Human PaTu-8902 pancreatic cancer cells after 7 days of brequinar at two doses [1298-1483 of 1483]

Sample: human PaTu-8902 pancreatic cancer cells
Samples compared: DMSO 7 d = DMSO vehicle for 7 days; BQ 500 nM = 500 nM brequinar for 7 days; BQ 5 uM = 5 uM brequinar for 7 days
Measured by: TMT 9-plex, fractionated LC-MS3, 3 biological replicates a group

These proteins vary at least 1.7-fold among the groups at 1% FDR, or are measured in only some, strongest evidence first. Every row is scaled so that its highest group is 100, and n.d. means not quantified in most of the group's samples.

| symbol | protein name | DMSO 7 d | BQ 500 nM | BQ 5 uM |
| --- | --- | --- | --- | --- |
| MARS1 | Methionine--tRNA ligase, cytoplasmic | 100 | 53 | 63 |
| ELOVL5 | Very long chain fatty acid elongase 5 | 100 | 96 | 55 |
| HMGB3 | High mobility group protein B3 | 68 | 51 | 100 |
| MCRIP1 | Mapk-regulated corepressor-interacting protein 1 | 52 | 81 | 100 |
| IFIT3 | Interferon-induced protein with tetratricopeptide repeats 3 | 55 | 100 | 57 |
| ABCE1 | ATP-binding cassette sub-family E member 1 | 100 | 57 | 52 |
| TANK | TRAF family member-associated NF-kappa-B activator | 100 | 50 | 66 |
| EML3 | Echinoderm microtubule-associated protein-like 3 | 100 | 56 | 64 |
| SEC24A | Protein transport protein Sec24A | 100 | 52 | 74 |
| FTH1 | Ferritin heavy chain | 100 | 56 | 63 |
| RALA | Ras-related protein Ral-A | 55 | 63 | 100 |
| TNFRSF10D | Tumor necrosis factor receptor superfamily member 10D | 100 | 54 | 78 |
| CCND3 | G1/S-specific cyclin-D3 | 57 | 100 | 95 |
| ZNF654 | Zinc finger protein 654 | 100 | 79 | 53 |
| PFKP | ATP-dependent 6-phosphofructokinase, platelet type | 100 | 54 | 55 |
| PIR | Pirin | 100 | 54 | 59 |
| IFIH1 | Interferon-induced helicase C domain-containing protein 1 | 85 | 100 | 50 |
| PPP6C | Serine/threonine-protein phosphatase 6 catalytic subunit | 100 | 56 | 65 |
| HMGXB3 | HMG domain-containing protein 3 | 54 | 67 | 100 |
| ADAT2 | tRNA-specific adenosine deaminase 2 | 63 | 51 | 100 |
| SH3GLB2 | Endophilin-B2 | 100 | 68 | 51 |
| SRC | Proto-oncogene tyrosine-protein kinase Src | 58 | 98 | 100 |
| PGM3 | Phosphoacetylglucosamine mutase | 68 | 57 | 100 |
| PFKFB3 | 6-phosphofructo-2-kinase/fructose-2,6-bisphosphatase 3 | 58 | 60 | 100 |
| GINS2 | DNA replication complex GINS protein PSF2 | 51 | 62 | 100 |
| KIF3A | Kinesin-like protein KIF3A | 100 | 60 | 55 |
| ARMT1 | Damage-control phosphatase ARMT1 | 70 | 53 | 100 |
| ADISSP | Adipose-secreted signaling protein | 100 | 53 | 56 |
| PFDN5 | Prefoldin subunit 5 | 85 | 38 | 100 |
| EIF4A1 | Eukaryotic initiation factor 4A-I | 100 | 54 | 63 |
| ME1 | NADP-dependent malic enzyme | 100 | 55 | 66 |
| LGALS1 | Galectin-1 | 100 | 81 | 56 |
| KLC1 | Kinesin light chain 1 | 100 | 52 | 55 |
| PFN1 | Profilin-1 | 100 | 51 | 52 |
| INPP5D | Phosphatidylinositol 3,4,5-trisphosphate 5-phosphatase 1 | 100 | 55 | 56 |
| FOCAD | Focadhesin | 100 | 55 | 63 |
| UBE2H | Ubiquitin-conjugating enzyme E2 H | 59 | 57 | 100 |
| GPALPP1 | GPALPP motifs-containing protein 1 | 57 | 75 | 100 |
| FAM234A | Protein FAM234A | 72 | 100 | 49 |
| JUN | Transcription factor Jun | 57 | 65 | 100 |
| USP5 | Ubiquitin carboxyl-terminal hydrolase 5 | 63 | 57 | 100 |
| PTPN11 | Tyrosine-protein phosphatase non-receptor type 11 | 70 | 55 | 100 |
| EEF1A2 | Elongation factor 1-alpha 2 | 100 | 67 | 57 |
| FLNB | Filamin-B | 55 | 78 | 100 |
| ATG7 | Ubiquitin-like modifier-activating enzyme ATG7 | 100 | 52 | 65 |
| FHL3 | Four and a half LIM domains protein 3 | 100 | 55 | 67 |
| CCDC97 | Coiled-coil domain-containing protein 97 | 100 | 58 | 67 |
| PSMD10 | 26S proteasome non-ATPase regulatory subunit 10 | 100 | 57 | 74 |
| FOXJ1 | Forkhead box protein J1 | 88 | 100 | 45 |
| TSPYL2 | Testis-specific Y-encoded-like protein 2 | 56 | 68 | 100 |
| RPE | Ribulose-phosphate 3-epimerase | 69 | 52 | 100 |
| QARS1 | Glutamine--tRNA ligase | 100 | 60 | 57 |
| CINP | Cyclin-dependent kinase 2-interacting protein | 100 | 58 | 57 |
| RPS26P11 | Putative ribosomal protein eS26-like | 100 | 69 | 54 |
| AFG2B | ATPase family gene 2 protein homolog B | 100 | 58 | 56 |
| YBX1 | Y-box-binding protein 1 | 100 | 74 | 57 |
| RPL37A | Large ribosomal subunit protein eL43 | 100 | 73 | 57 |
| JUND | Transcription factor JunD | 53 | 100 | 57 |
| RAB11A | Ras-related protein Rab-11A | 57 | 95 | 100 |
| OLA1 | Obg-like ATPase 1 | 100 | 52 | 56 |
| SACS | Sacsin | 100 | 52 | 64 |
| LASP1 | LIM and SH3 domain protein 1 | 100 | 53 | 56 |
| GCLM | Glutamate--cysteine ligase regulatory subunit | 100 | 57 | 65 |
| ADSS2 | Adenylosuccinate synthetase isozyme 2 | 100 | 57 | 63 |
| COL27A1 | Collagen alpha-1(XXVII) chain | 100 | 64 | 56 |
| UAP1 | UDP-N-acetylhexosamine pyrophosphorylase | 100 | 56 | 59 |
| CFAP100 | Cilia- and flagella-associated protein 100 | 41 | 55 | 100 |
| NOP2 | 28S rRNA (cytosine(4447)-C(5))-methyltransferase | 100 | 84 | 55 |
| MED10 | Mediator of RNA polymerase II transcription subunit 10 | 61 | 42 | 100 |
| RPL21 | Large ribosomal subunit protein eL21 | 100 | 60 | 43 |
| TUBB3 | Tubulin beta-3 chain | 100 | 52 | 53 |
| NAE1 | NEDD8-activating enzyme E1 regulatory subunit | 56 | 59 | 100 |
| CAND1 | Cullin-associated NEDD8-dissociated protein 1 | 62 | 58 | 100 |
| GPN3 | GPN-loop GTPase 3 | 100 | 55 | 55 |
| ARFGAP2 | ADP-ribosylation factor GTPase-activating protein 2 | 100 | 56 | 68 |
| IARS1 | Isoleucine--tRNA ligase, cytoplasmic | 100 | 54 | 72 |
| HSPA14 | Heat shock 70 kDa protein 14 | 100 | 54 | 74 |
| FAM118B | Protein FAM118B | 52 | 54 | 100 |
| ELP3 | Elongator complex protein 3 | 100 | 69 | 57 |
| EEF1E1 | Eukaryotic translation elongation factor 1 epsilon-1 | 100 | 52 | 69 |
| DVL2 | Segment polarity protein dishevelled homolog DVL-2 | 100 | 74 | 56 |
| CTPS1 | CTP synthase 1 | 100 | 53 | 55 |
| HMBS | Porphobilinogen deaminase | 57 | 56 | 100 |
| TSC2 | Tuberin | 100 | 78 | 57 |
| ARL2BP | ADP-ribosylation factor-like protein 2-binding protein | 52 | 52 | 100 |
| KIF21A | Kinesin-like protein KIF21A | 100 | 59 | 56 |
| MRI1 | Methylthioribose-1-phosphate isomerase | 55 | 68 | 100 |
| PUDP | Pseudouridine-5'-phosphatase | 69 | 51 | 100 |
| APEX2 | DNA-(apurinic or apyrimidinic site) endonuclease 2 | 100 | 84 | 57 |
| C11orf54 | Ester hydrolase C11orf54 | 100 | 55 | 92 |
| UCHL3 | Ubiquitin carboxyl-terminal hydrolase isozyme L3 | 71 | 51 | 100 |
| LZIC | Protein LZIC | 61 | 54 | 100 |
| CRK | Adapter molecule crk | 64 | 54 | 100 |
| NAPRT | Nicotinate phosphoribosyltransferase | 87 | 57 | 100 |
| PFN2 | Profilin-2 | 100 | 64 | 55 |
| MAP2K3 | Dual specificity mitogen-activated protein kinase kinase 3 | 83 | 56 | 100 |
| CAMK2G | Calcium/calmodulin-dependent protein kinase type II subunit gamma | 53 | 87 | 100 |
| TSC22D1 | TSC22 domain family protein 1 | 73 | 54 | 100 |
| TNFRSF12A | Tumor necrosis factor receptor superfamily member 12A | 100 | 69 | 57 |
| RCC2 | Protein RCC2 | 55 | 55 | 100 |
| UBE2N | Ubiquitin-conjugating enzyme E2 N | 96 | 56 | 100 |
| HPF1 | Histone PARylation factor 1 | 58 | 56 | 100 |
| ILKAP | Integrin-linked kinase-associated serine/threonine phosphatase 2C | 60 | 55 | 100 |
| OXSR1 | Serine/threonine-protein kinase OSR1 | 57 | 58 | 100 |
| DENR | Density-regulated protein | 100 | 57 | 64 |
| DYNC1LI2 | Cytoplasmic dynein 1 light intermediate chain 2 | 100 | 55 | 58 |
| PLCG1 | 1-phosphatidylinositol 4,5-bisphosphate phosphodiesterase gamma-1 | 100 | 57 | 56 |
| RPL14 | Large ribosomal subunit protein eL14 | 100 | 60 | 42 |
| KLF5 | Krueppel-like factor 5 | 57 | 100 | 79 |
| COX5A | Cytochrome c oxidase subunit 5A, mitochondrial | 55 | 69 | 100 |
| ATG9A | Autophagy-related protein 9A | 57 | 65 | 100 |
| NAA35 | N-alpha-acetyltransferase 35, NatC auxiliary subunit | 100 | 57 | 58 |
| UBE2O | (E3-independent) E2 ubiquitin-conjugating enzyme | 100 | 56 | 65 |
| SFN | 14-3-3 protein sigma | 100 | 56 | 62 |
| PGK1 | Phosphoglycerate kinase 1 | 84 | 57 | 100 |
| DCK | Deoxycytidine kinase | 60 | 57 | 100 |
| MTAP | S-methyl-5'-thioadenosine phosphorylase | 71 | 55 | 100 |
| RCBTB2 | RCC1 and BTB domain-containing protein 2 | 100 | 58 | 58 |
| RPLP0 | Large ribosomal subunit protein uL10 | 100 | 59 | 49 |
| ALDOA | Fructose-bisphosphate aldolase A | 100 | 57 | 61 |
| TTLL12 | Tubulin--tyrosine ligase-like protein 12 | 71 | 57 | 100 |
| LANCL1 | Glutathione S-transferase LANCL1 | 76 | 57 | 100 |
| SMS | Spermine synthase | 72 | 56 | 100 |
| NUDT1 | Oxidized purine nucleoside triphosphate hydrolase | 100 | 55 | 62 |
| IL18 | Interleukin-18 | 100 | 57 | 78 |
| TIGAR | Fructose-2,6-bisphosphatase TIGAR | 66 | 51 | 100 |
| CD2AP | CD2-associated protein | 100 | 53 | 65 |
| S100A13 | Protein S100-A13 | 52 | 50 | 100 |
| CPNE8 | Copine-8 | 56 | 100 | 78 |
| UBA1 | Ubiquitin-like modifier-activating enzyme 1 | 60 | 58 | 100 |
| SNCG | Gamma-synuclein | 79 | 53 | 100 |
| OTULIN | Ubiquitin thioesterase otulin | 69 | 54 | 100 |
| FBXL8 | F-box/LRR-repeat protein 8 | 57 | 69 | 100 |
| IMPA1 | Inositol monophosphatase 1 | 57 | 57 | 100 |
| SIK3 | Serine/threonine-protein kinase SIK3 | 100 | 57 | 70 |
| HIKESHI | Protein Hikeshi | 100 | 56 | 57 |
| PGAM1 | Phosphoglycerate mutase 1 | 66 | 56 | 100 |
| ENO3 | Beta-enolase | 93 | 57 | 100 |
| GGCT | Gamma-glutamylcyclotransferase | 72 | 56 | 100 |
| COTL1 | Coactosin-like protein | 86 | 57 | 100 |
| NAA16 | N-alpha-acetyltransferase 16, NatA auxiliary subunit | 100 | 57 | 56 |
| GCN1 | Stalled ribosome sensor GCN1 | 100 | 55 | 65 |
| DTWD1 | tRNA-uridine aminocarboxypropyltransferase 1 | 79 | 51 | 100 |
| USP42 | Ubiquitin carboxyl-terminal hydrolase 42 | 54 | 100 | 100 |
| CIP2A | Protein CIP2A | 100 | 53 | 61 |
| PPIA | Peptidyl-prolyl cis-trans isomerase A | 100 | 57 | 69 |
| MAP1S | Microtubule-associated protein 1S | 57 | 62 | 100 |
| HNRNPA1 | Heterogeneous nuclear ribonucleoprotein A1 | 100 | 52 | 45 |
| UBE2V2 | Ubiquitin-conjugating enzyme E2 variant 2 | 90 | 56 | 100 |
| TRMT13 | tRNA:m(4)X modification enzyme TRM13 homolog | 65 | 57 | 100 |
| PFDN1 | Prefoldin subunit 1 | 94 | 44 | 100 |
| TFE3 | Transcription factor E3 | 57 | 88 | 100 |
| MTPN | Myotrophin | 100 | 54 | 82 |
| TXLNA | Alpha-taxilin | 100 | 58 | 61 |
| NAP1L4 | Nucleosome assembly protein 1-like 4 | 100 | 57 | 62 |
| ARHGDIB | Rho GDP-dissociation inhibitor 2 | 100 | 57 | 67 |
| HINT1 | Adenosine 5'-monophosphoramidase HINT1 | 73 | 55 | 100 |
| HAUS7 | HAUS augmin-like complex subunit 7 | 100 | 55 | 61 |
| CEP43 | Centrosomal protein 43 | 100 | 58 | 63 |
| ADI1 | Acireductone dioxygenase | 100 | 55 | 72 |
| NUCKS1 | Nuclear ubiquitous casein and cyclin-dependent kinase substrate 1 | 100 | 59 | 54 |
| NAA20 | N-alpha-acetyltransferase 20 | 100 | 58 | 68 |
| GPN1 | GPN-loop GTPase 1 | 100 | 56 | 59 |
| BLVRB | Flavin reductase (NADPH) | 82 | 56 | 100 |
| DCTPP1 | dCTP pyrophosphatase 1 | 80 | 55 | 100 |
| HDDC2 | 5'-deoxynucleotidase HDDC2 | 68 | 56 | 100 |
| NMT1 | Glycylpeptide N-tetradecanoyltransferase 1 | 100 | 64 | 58 |
| PGLS | 6-phosphogluconolactonase | 91 | 54 | 100 |
| HMGB2 | High mobility group protein B2 | 78 | 54 | 100 |
| S100A10 | Protein S100-A10 | 52 | 67 | 100 |
| GSTCD | Glutathione S-transferase C-terminal domain-containing protein | 100 | 56 | 64 |
| UBA5 | Ubiquitin-like modifier-activating enzyme 5 | 100 | 57 | 64 |
| DNM1L | Dynamin-1-like protein | 100 | 56 | 74 |
| SLBP | Histone RNA hairpin-binding protein | 58 | 70 | 100 |
| TBCB | Tubulin-folding cofactor B | 100 | 57 | 66 |
| DERPC | Decreased expression in renal and prostate cancer protein | 86 | 56 | 100 |
| NUDT15 | Nucleotide triphosphate diphosphatase NUDT15 | 100 | 58 | 81 |
| PBDC1 | Protein PBDC1 | 85 | 58 | 100 |
| YIPF2 | Protein YIPF2 | 57 | 75 | 100 |
| TIMM10 | Mitochondrial import inner membrane translocase subunit Tim10 | 57 | 69 | 100 |
| SENP2 | Sentrin-specific protease 2 | 57 | 100 | 88 |
| S100A16 | Protein S100-A16 | 67 | 54 | 100 |
| CCDC91 | Coiled-coil domain-containing protein 91 | 82 | 58 | 100 |
| H2AX | Histone H2AX | 100 | 74 | 57 |
| CALM1 | CALM_HUMAN Calmodulin | 100 | 71 | 58 |
| PRDX1 | Peroxiredoxin-1 | 86 | 57 | 100 |